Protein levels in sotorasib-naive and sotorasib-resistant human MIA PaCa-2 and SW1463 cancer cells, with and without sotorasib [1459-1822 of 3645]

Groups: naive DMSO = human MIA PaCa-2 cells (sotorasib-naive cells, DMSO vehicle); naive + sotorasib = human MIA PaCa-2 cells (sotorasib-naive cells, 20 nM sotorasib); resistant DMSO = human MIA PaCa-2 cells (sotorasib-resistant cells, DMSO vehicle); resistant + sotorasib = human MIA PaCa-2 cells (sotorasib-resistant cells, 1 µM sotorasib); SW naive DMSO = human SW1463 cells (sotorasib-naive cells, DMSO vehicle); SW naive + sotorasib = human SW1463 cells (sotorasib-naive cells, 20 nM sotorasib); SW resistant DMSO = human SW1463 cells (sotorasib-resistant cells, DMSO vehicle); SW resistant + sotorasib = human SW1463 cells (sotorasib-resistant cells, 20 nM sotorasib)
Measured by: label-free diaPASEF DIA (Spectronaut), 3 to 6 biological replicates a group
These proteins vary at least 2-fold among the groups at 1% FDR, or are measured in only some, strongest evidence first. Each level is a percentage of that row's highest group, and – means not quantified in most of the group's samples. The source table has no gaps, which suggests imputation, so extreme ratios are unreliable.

gene_name,naive DMSO,naive + sotorasib,resistant DMSO,resistant + sotorasib,SW naive DMSO,SW naive + sotorasib,SW resistant DMSO,SW resistant + sotorasib
MPZL1,45,61,56,100,23,37,28,27
ASL,24,45,27,53,84,76,93,100
RPL22L1,67,45,100,45,22,35,30,24
APOBEC3B,100,50,71,56,25,19,36,38
SGO2,85,35,100,35,29,50,37,32
PSMA4,9,10,8,8,11,100,10,10
SLX9,84,50,100,43,39,25,38,38
GLS2,33,33,31,33,94,50,93,100
COASY,36,41,32,37,97,100,90,99
SON,100,58,95,54,29,31,31,27
CHP1,68,53,100,70,19,21,36,24
FANCD2,47,27,46,28,95,48,100,86
SLC25A1,44,64,54,100,24,26,21,22
ZNF512,52,70,51,100,21,22,25,23
ENTPD2,23,19,19,21,61,66,100,56
EHF,28,15,17,16,100,27,97,84
DNAJC10,40,42,41,54,94,79,97,100
PALD1,39,45,36,35,84,66,100,92
ANGEL2,100,92,82,75,52,23,50,50
CHST7,32,33,39,100,20,23,19,17
ZNF703,41,28,38,29,80,80,100,70
FCHO2,29,37,33,42,90,97,100,90
BPHL,45,73,48,100,25,21,21,29
NOTCH2,57,70,100,83,24,27,24,27
TSEN2,22,25,19,19,88,22,100,100
DDX39A,100,63,90,52,38,38,31,34
ITGB1,51,58,70,100,25,48,30,31
GGT1,14,19,15,43,29,100,42,43
STAT5A,30,37,27,37,80,72,97,100
CCNB1,100,32,82,24,35,19,36,34
ANKH,23,28,21,29,58,55,58,100
CFAP410,27,100,37,92,23,21,25,19
BDH1,27,32,30,41,83,100,72,91
ASAH1,25,27,22,33,95,81,100,73
NFIB,26,32,28,47,100,88,78,92
SPTBN1,34,31,32,34,84,72,100,93
C1QTNF6,15,88,13,100,12,11,12,13
FANCA,95,47,100,44,31,37,34,31
AFDN,40,47,45,54,89,100,100,93
DDR1,33,27,32,25,56,64,62,100
TANGO6,78,100,70,75,27,32,33,30
PAN3,28,39,31,36,95,78,95,100
RPL8,100,79,93,54,25,18,29,28
SYVN1,31,25,26,28,90,58,100,92
ACTB,87,100,74,99,29,39,34,34
CENPF,69,35,100,30,32,33,35,31
NRBP1,63,100,58,85,29,33,30,27
JAG1,100,73,60,47,21,19,31,28
DOCK9,34,38,37,38,85,53,85,100
TNFRSF1B,25,20,31,21,41,41,100,66
BOLA2,38,30,28,29,100,94,97,92
DHRS4,39,56,66,100,17,24,13,15
KCTD18,67,96,50,100,31,27,23,30
GRPEL2,68,26,82,34,100,80,100,93
MOB2,28,34,20,42,84,57,84,100
CYP4F11,32,22,31,25,89,54,100,94
LFNG,25,16,26,19,100,49,45,66
TAF1C,59,29,100,28,18,22,20,16
GOLT1B,89,82,90,100,31,36,29,37
RPL14,100,81,89,67,17,19,21,24
AIDA,84,87,100,89,31,38,36,31
OS9,28,27,27,29,74,100,58,70
PYM1,14,19,16,17,38,100,43,31
KRR1,100,63,94,68,39,28,35,38
PSMB3,8,8,7,7,8,100,8,9
AKR1B1,20,32,26,100,14,14,12,13
ARHGEF5,43,34,38,36,97,98,92,100
DGKH,30,31,26,29,100,54,84,82
PEX11G,10,53,11,100,10,8,10,14
RMI1,100,52,82,44,25,40,24,30
PUDP,52,100,54,59,23,26,22,23
SLC7A1,63,33,58,32,85,89,85,100
ACOT4,12,17,13,17,88,31,52,100
DDX21,100,47,96,33,27,25,27,27
SLC26A11,34,68,34,100,26,25,17,19
RPL7,100,81,80,67,32,16,27,28
BCAR3,100,59,65,35,22,34,26,21
VKORC1L1,83,69,100,81,24,33,24,31
FAM83E,31,24,31,24,100,98,56,64
SUGT1,28,26,23,23,49,100,53,53
WDR11,39,48,37,48,99,87,86,100
SRSF7,100,66,93,51,29,36,28,28
RPS10,100,61,83,37,22,30,17,18
PTPRG,24,27,24,27,88,46,84,100
MPST,41,48,38,58,100,96,93,96
TAP1,26,47,32,73,79,65,92,100
AEBP2,100,49,92,45,34,37,36,32
HGFAC,9,22,13,28,37,100,48,43
DUS2,100,96,94,68,53,25,42,43
QPCTL,57,84,86,100,21,20,23,31
GMIP,31,34,26,42,77,48,100,85
FBXL8,31,61,32,61,87,100,94,97
SNX14,38,55,40,100,21,22,23,20
MAB21L4,23,33,21,35,29,39,40,100
SLC12A7,34,42,42,64,94,78,87,100
PPM1A,33,44,32,41,89,100,75,78
CAPN7,32,37,30,37,94,71,88,100
RPL7L1,94,66,100,60,27,17,29,26
ERMP1,49,72,54,100,16,16,18,18
SLC6A6,37,28,45,28,84,84,96,100
HMGB1,28,30,26,19,57,100,57,62
ERBIN,65,68,73,100,27,41,39,34
MAGI1,30,30,34,34,63,64,100,81
PPP4R1,77,100,68,91,30,28,30,28
UBE2B,9,12,9,7,42,100,60,43
SPC24,87,73,100,70,32,25,37,31
ZNF644,88,51,100,40,28,31,25,29
AIP,23,37,25,32,76,67,100,80
CPNE3,35,41,29,34,91,77,75,100
NR2C2,61,37,69,34,95,87,95,100
TBC1D20,35,44,53,100,43,27,37,46
MAP7D3,77,59,100,51,25,31,30,29
DNPH1,25,47,25,42,78,100,60,72
CENPI,98,39,100,28,36,36,32,29
CYCS,55,41,100,60,13,26,15,13
PRXL2B,37,51,32,49,99,100,82,100
RPL19,100,74,86,56,27,16,26,32
MAPT,34,90,38,100,34,29,28,27
AKR1C1,37,96,41,100,32,32,24,23
FUNDC2,52,64,70,100,32,26,24,28
GBE1,58,100,51,98,32,25,31,34
MTDH,31,25,34,29,67,100,77,56
DDX56,97,47,100,43,29,21,29,28
LGALS2,40,28,35,29,64,100,61,86
SPATA20,21,45,30,100,22,25,21,22
TANC2,39,100,31,48,19,40,28,22
TP53BP1,48,74,56,100,33,54,35,32
CRYZ,75,88,74,100,47,55,38,49
NME4,52,100,62,80,16,17,15,16
KLF16,73,45,100,46,31,26,41,36
TM9SF3,38,33,37,36,98,83,83,100
ATRX,78,93,80,100,38,46,37,40
TRAF6,27,44,32,38,79,60,80,100
PAXX,17,25,19,26,44,100,51,48
CCDC86,70,30,100,25,22,35,36,19
RPS13,100,83,90,66,31,22,31,39
NONO,98,59,100,67,34,41,35,36
SCPEP1,57,68,60,100,39,38,26,30
RBM42,100,45,94,42,31,32,36,26
LRRC8E,77,55,100,84,30,32,42,46
NME3,27,61,36,84,74,67,89,100
GCA,38,31,38,35,95,100,67,67
IDE,33,41,29,36,100,75,86,85
MZT1,17,15,33,13,100,78,72,67
CGGBP1,41,36,53,29,85,75,100,78
DGCR8,65,34,100,41,23,27,20,25
RB1,29,30,32,26,100,66,95,89
LYPLA2,30,44,26,38,76,95,71,100
DST,93,86,100,96,25,32,31,28
SGPP1,71,86,100,80,31,30,32,28
RPS6KA3,38,52,39,53,100,93,78,82
HIP1R,52,41,52,47,100,100,99,88
GMPR,22,27,24,30,59,59,85,100
POU2F1,33,35,41,26,84,100,94,78
GLYCTK,30,40,29,42,97,62,86,100
FGD4,38,46,36,46,99,87,98,100
NUP155,100,59,95,61,39,34,39,38
TP53I3,37,100,34,82,23,63,21,24
E9PSI1,33,41,34,47,66,100,66,65
DDX5,100,54,90,50,33,24,29,31
MAP2K2,73,100,57,97,39,35,36,40
CD99L2,28,53,39,100,20,24,18,18
SLFN5,22,47,23,77,100,85,69,96
GRAMD1A,85,80,100,91,27,37,30,30
SDHC,88,86,100,53,35,26,27,36
LRP4,32,37,33,35,94,84,66,100
RPL7A,100,83,89,62,29,19,31,28
CEMIP2,22,32,31,100,51,52,59,66
FBRSL1,18,13,19,14,29,36,100,52
BCKDK,66,67,83,100,23,25,24,24
THUMPD3,36,40,33,30,90,71,100,90
MTIF3,41,32,48,36,89,89,80,100
MYCBP,29,27,50,32,58,22,100,47
MOB3B,13,16,12,20,42,18,12,100
XRCC4,29,25,22,17,46,100,50,48
CTDSPL2,80,40,100,36,25,25,27,31
GHDC,30,30,29,32,79,56,93,100
MTHFD2,100,44,95,40,37,27,31,33
ECE1,92,90,95,100,30,71,38,34
OXSR1,34,41,30,40,90,73,100,100
GLT8D1,30,41,35,52,89,82,92,100
NVL,100,51,85,48,25,19,21,24
CCDC88A,44,100,62,84,21,32,25,23
SYNGR3,17,34,22,100,18,29,31,67
LTA4H,36,66,26,45,100,100,72,82
CALCOCO1,25,36,24,41,52,100,67,79
DACH1,31,27,31,33,73,100,69,97
DNAJC5,30,36,28,47,78,100,87,97
TNFRSF10A,91,24,100,19,38,23,71,64
TPGS1,86,89,79,100,20,20,20,14
MPZL2,26,15,26,16,84,25,48,100
NDE1,98,75,100,71,32,61,35,29
ERCC3,100,72,91,88,31,24,33,33
C12orf57,88,69,100,86,26,33,36,28
HFE,42,100,38,95,28,32,23,24
FPGS,93,71,100,95,37,29,53,47
SMARCE1,51,36,57,38,85,100,87,77
CEMIP,35,25,34,25,89,37,100,69
RPS25,100,64,78,42,32,31,29,32
TLCD2,17,41,15,100,18,20,17,18
SMARCD2,56,39,58,29,94,89,83,100
SRGAP2,68,100,68,80,36,30,36,36
APBB1,38,44,43,100,16,17,17,17
SCAF1,94,55,100,47,31,33,32,28
C17orf75,41,47,40,48,99,100,94,94
GPHN,42,40,37,32,99,100,89,88
FXN,10,11,12,15,17,100,18,15
SMARCC2,50,37,56,43,100,96,86,87
EPHA1,32,28,33,32,76,73,72,100
SNF8,30,37,27,33,89,87,83,100
POGZ,100,83,99,92,37,33,34,39
RPL28,96,84,100,73,32,27,24,35
HMGN5,24,35,22,35,87,100,40,44
SUOX,16,20,17,39,10,100,9,9
RPL24,100,74,89,53,24,25,25,29
PDXK,28,30,30,39,54,100,85,63
XXYLT1,56,92,84,100,20,18,20,19
MOCS3,37,45,36,50,91,100,89,91
PDIA3,43,38,41,49,100,93,83,99
CMSS1,100,56,90,50,37,25,32,34
NUP188,95,68,100,70,44,37,41,43
FAM50A,67,100,64,80,30,22,23,23
FANCG,78,50,100,35,30,30,27,32
DCAF6,74,100,65,81,33,30,23,30
RAB3D,35,33,33,42,100,93,69,84
FAU,98,63,100,34,19,40,24,20
CCDC71L,100,33,40,34,12,14,11,14
ACOT8,36,40,37,48,88,85,86,100
DNAJB4,36,66,29,100,26,30,24,20
THAP11,89,50,100,31,20,25,21,27
KANK4,25,34,29,100,22,35,24,20
ELOF1,100,58,77,25,16,34,25,16
NUF2,85,42,100,31,21,23,24,21
DCPS,22,41,17,36,100,67,81,80
FBXO28,92,43,100,45,30,28,26,34
CENPL,81,46,100,49,20,27,27,18
MPV17,55,61,54,100,18,15,18,20
CTDNEP1,89,99,93,100,15,15,16,15
DUSP3,37,58,38,100,28,25,31,32
XAB2,100,54,76,48,38,25,31,29
DNPEP,30,47,36,54,79,89,100,82
CSTB,11,14,12,22,20,100,29,24
OGFOD2,18,35,19,26,70,100,69,67
PIGW,100,74,63,45,20,28,33,22
MANEAL,38,52,49,100,14,24,20,15
WASH3P/WASH2P,36,47,40,49,100,96,92,84
SMURF2,64,51,100,90,21,31,25,23
LACTB,39,64,42,100,38,33,44,47
MCTP2,22,22,29,27,59,76,72,100
NFYA,100,73,94,62,29,15,17,13
ARL2BP,71,54,47,54,20,100,19,16
PPM1L,27,27,25,30,80,45,57,100
ZNF22,94,58,100,46,22,30,28,23
GLOD5,30,14,29,16,42,35,100,73
ATP1B1,26,21,20,24,91,100,92,98
ZZZ3,100,81,99,71,32,34,37,28
ABHD17C,28,24,33,24,87,59,94,100
TOP2A,97,40,100,29,34,26,33,33
HMGA1,23,14,21,9,15,100,26,21
LRIG1,43,33,44,36,66,81,89,100
TSPYL2,33,94,43,100,27,30,25,24
AK5,21,91,24,100,16,21,16,15
RAP2C,100,53,92,46,31,27,28,34
PPCS,28,59,30,57,85,100,85,87
RUVBL2,100,78,94,63,39,49,37,39
MME,34,28,29,30,50,100,66,77
ENDOD1,26,29,35,39,67,100,73,79
ESRP2,31,39,31,44,80,100,82,78
RAB15,29,30,29,32,100,69,50,80
PCGF1,100,90,94,83,32,17,17,24
SDF2L1,42,31,34,32,100,58,93,89
SDCBP,35,52,48,56,41,61,91,100
RAB33B,75,62,85,100,45,45,30,38
RAD51C,100,44,88,17,38,15,39,28
SYNM,65,51,94,100,29,31,26,25
CNDP2,28,46,30,46,92,80,86,100
GTF2H3,100,74,95,75,36,32,31,27
ZNF593,72,34,100,31,26,23,43,27
CHAF1A,100,38,96,32,31,32,39,36
BLOC1S4,33,37,35,34,75,60,100,78
POC1B-GALNT4,32,39,34,47,100,84,72,80
TOMM34,45,49,43,35,91,71,100,91
EFR3A,67,73,68,100,34,33,44,40
RAD18,61,31,69,34,90,46,100,96
VAMP5,61,84,52,100,18,22,19,15
MORC2,77,54,100,47,36,30,31,35
TMEM245,56,59,61,100,31,32,29,33
TRMT11,40,47,39,44,90,71,100,94
GRB10,34,29,32,39,100,78,78,84
ZSCAN18,17,91,23,100,28,21,21,23
DERL1,25,24,24,30,60,47,89,100
CYTH2,31,29,31,40,84,47,100,92
GNL2,100,66,89,49,32,24,32,33
SRSF4,86,63,100,63,35,37,32,34
ABR,30,36,33,45,96,76,100,100
RANGAP1,100,77,99,88,42,43,44,42
UCK2,100,45,95,37,43,31,44,37
CLDN12,16,13,18,22,34,21,62,100
NUDT16L1,39,75,43,100,43,38,38,40
PSME2,39,60,32,56,100,85,86,80
RPL29,95,67,100,42,14,23,25,23
TRIT1,44,34,43,31,100,57,84,86
TPD52L1,36,28,30,30,85,100,86,90
FAM83D,77,34,100,30,36,30,32,32
FHIP1B,36,40,33,36,100,55,77,81
ATF7IP,78,80,85,100,23,31,33,25
TYSND1,84,100,87,97,37,23,37,35
ALG10/ALG10B,100,90,67,71,21,21,23,30
SBF1,29,39,28,41,70,59,76,100
BLOC1S5,30,36,37,37,65,92,100,63
SETMAR,32,31,30,30,100,68,86,99
FKBP1A,19,21,22,21,37,100,61,46
RUFY2,51,82,57,100,35,27,28,37
RPL5,100,79,97,62,41,36,32,41
RPL3,100,78,96,61,33,24,33,35
UROD,53,100,45,86,29,35,24,25
FBXW5,49,83,37,100,26,30,22,18
NT5C3A,57,34,55,34,95,87,86,100
GPALPP1,24,26,24,27,55,100,83,60
RALGAPA2,37,36,36,42,90,77,100,92
EZH2,100,44,90,46,42,26,39,41
MELTF,34,45,41,100,23,27,24,27
TOMM40L,27,45,25,45,100,65,50,81
PITHD1,32,39,29,39,93,100,99,73
CDC42EP3,58,87,100,72,25,35,26,22
ATP11A,29,34,33,45,68,49,100,99
SLC15A1,23,32,18,34,30,48,100,95
MPP7,30,34,29,35,66,71,83,100
AURKAIP1,84,82,93,100,13,13,63,57
UNC93B1,22,51,24,100,17,19,20,20
STK38L,39,39,36,36,100,71,69,85
IPO5,41,35,34,34,86,78,100,90
GSS,22,29,22,26,38,100,42,41
MPDU1,67,62,70,100,32,32,27,29
TAP2,29,45,36,73,83,82,95,100
CCDC59,100,54,98,47,51,14,47,38
AUH,30,55,32,58,87,81,82,100
USP19,43,47,41,36,89,86,93,100
RPL10,100,83,83,62,31,22,33,40
NUS1,98,83,100,58,28,24,28,24
SNAP29,69,78,100,85,37,40,59,34
FAM171A2,17,51,20,100,20,26,18,20
YRDC,100,47,86,33,50,43,71,56
NAA38,17,38,18,15,55,33,100,87
SLC66A2,33,65,58,100,22,27,24,25
FHIT,11,17,11,15,17,100,31,27
POLDIP3,93,64,100,54,34,35,35,28
XRCC3,100,43,83,25,34,37,30,32
WDR18,100,71,97,86,34,47,35,36
ECT2,90,36,100,31,42,35,36,35
PELP1,100,64,95,79,32,36,29,31
SDR16C5,20,25,19,26,21,32,79,100
ATP1A2,23,18,23,22,73,60,100,74
SCML2,77,38,100,47,21,33,28,25
HK2,100,55,83,55,61,32,75,66
ARFGEF2,39,46,40,45,100,83,97,100
PIR,29,45,28,51,100,86,67,70
HP1BP3,53,79,51,100,23,26,22,27
TCEAL4,86,100,76,81,31,42,36,32
ZC3HC1,80,100,75,96,44,54,43,39
FLNA,57,71,81,100,23,34,39,31
PDX1,30,34,30,34,86,58,100,67
TLN2,41,43,43,50,79,82,100,79
OGDHL,40,92,53,100,38,30,23,36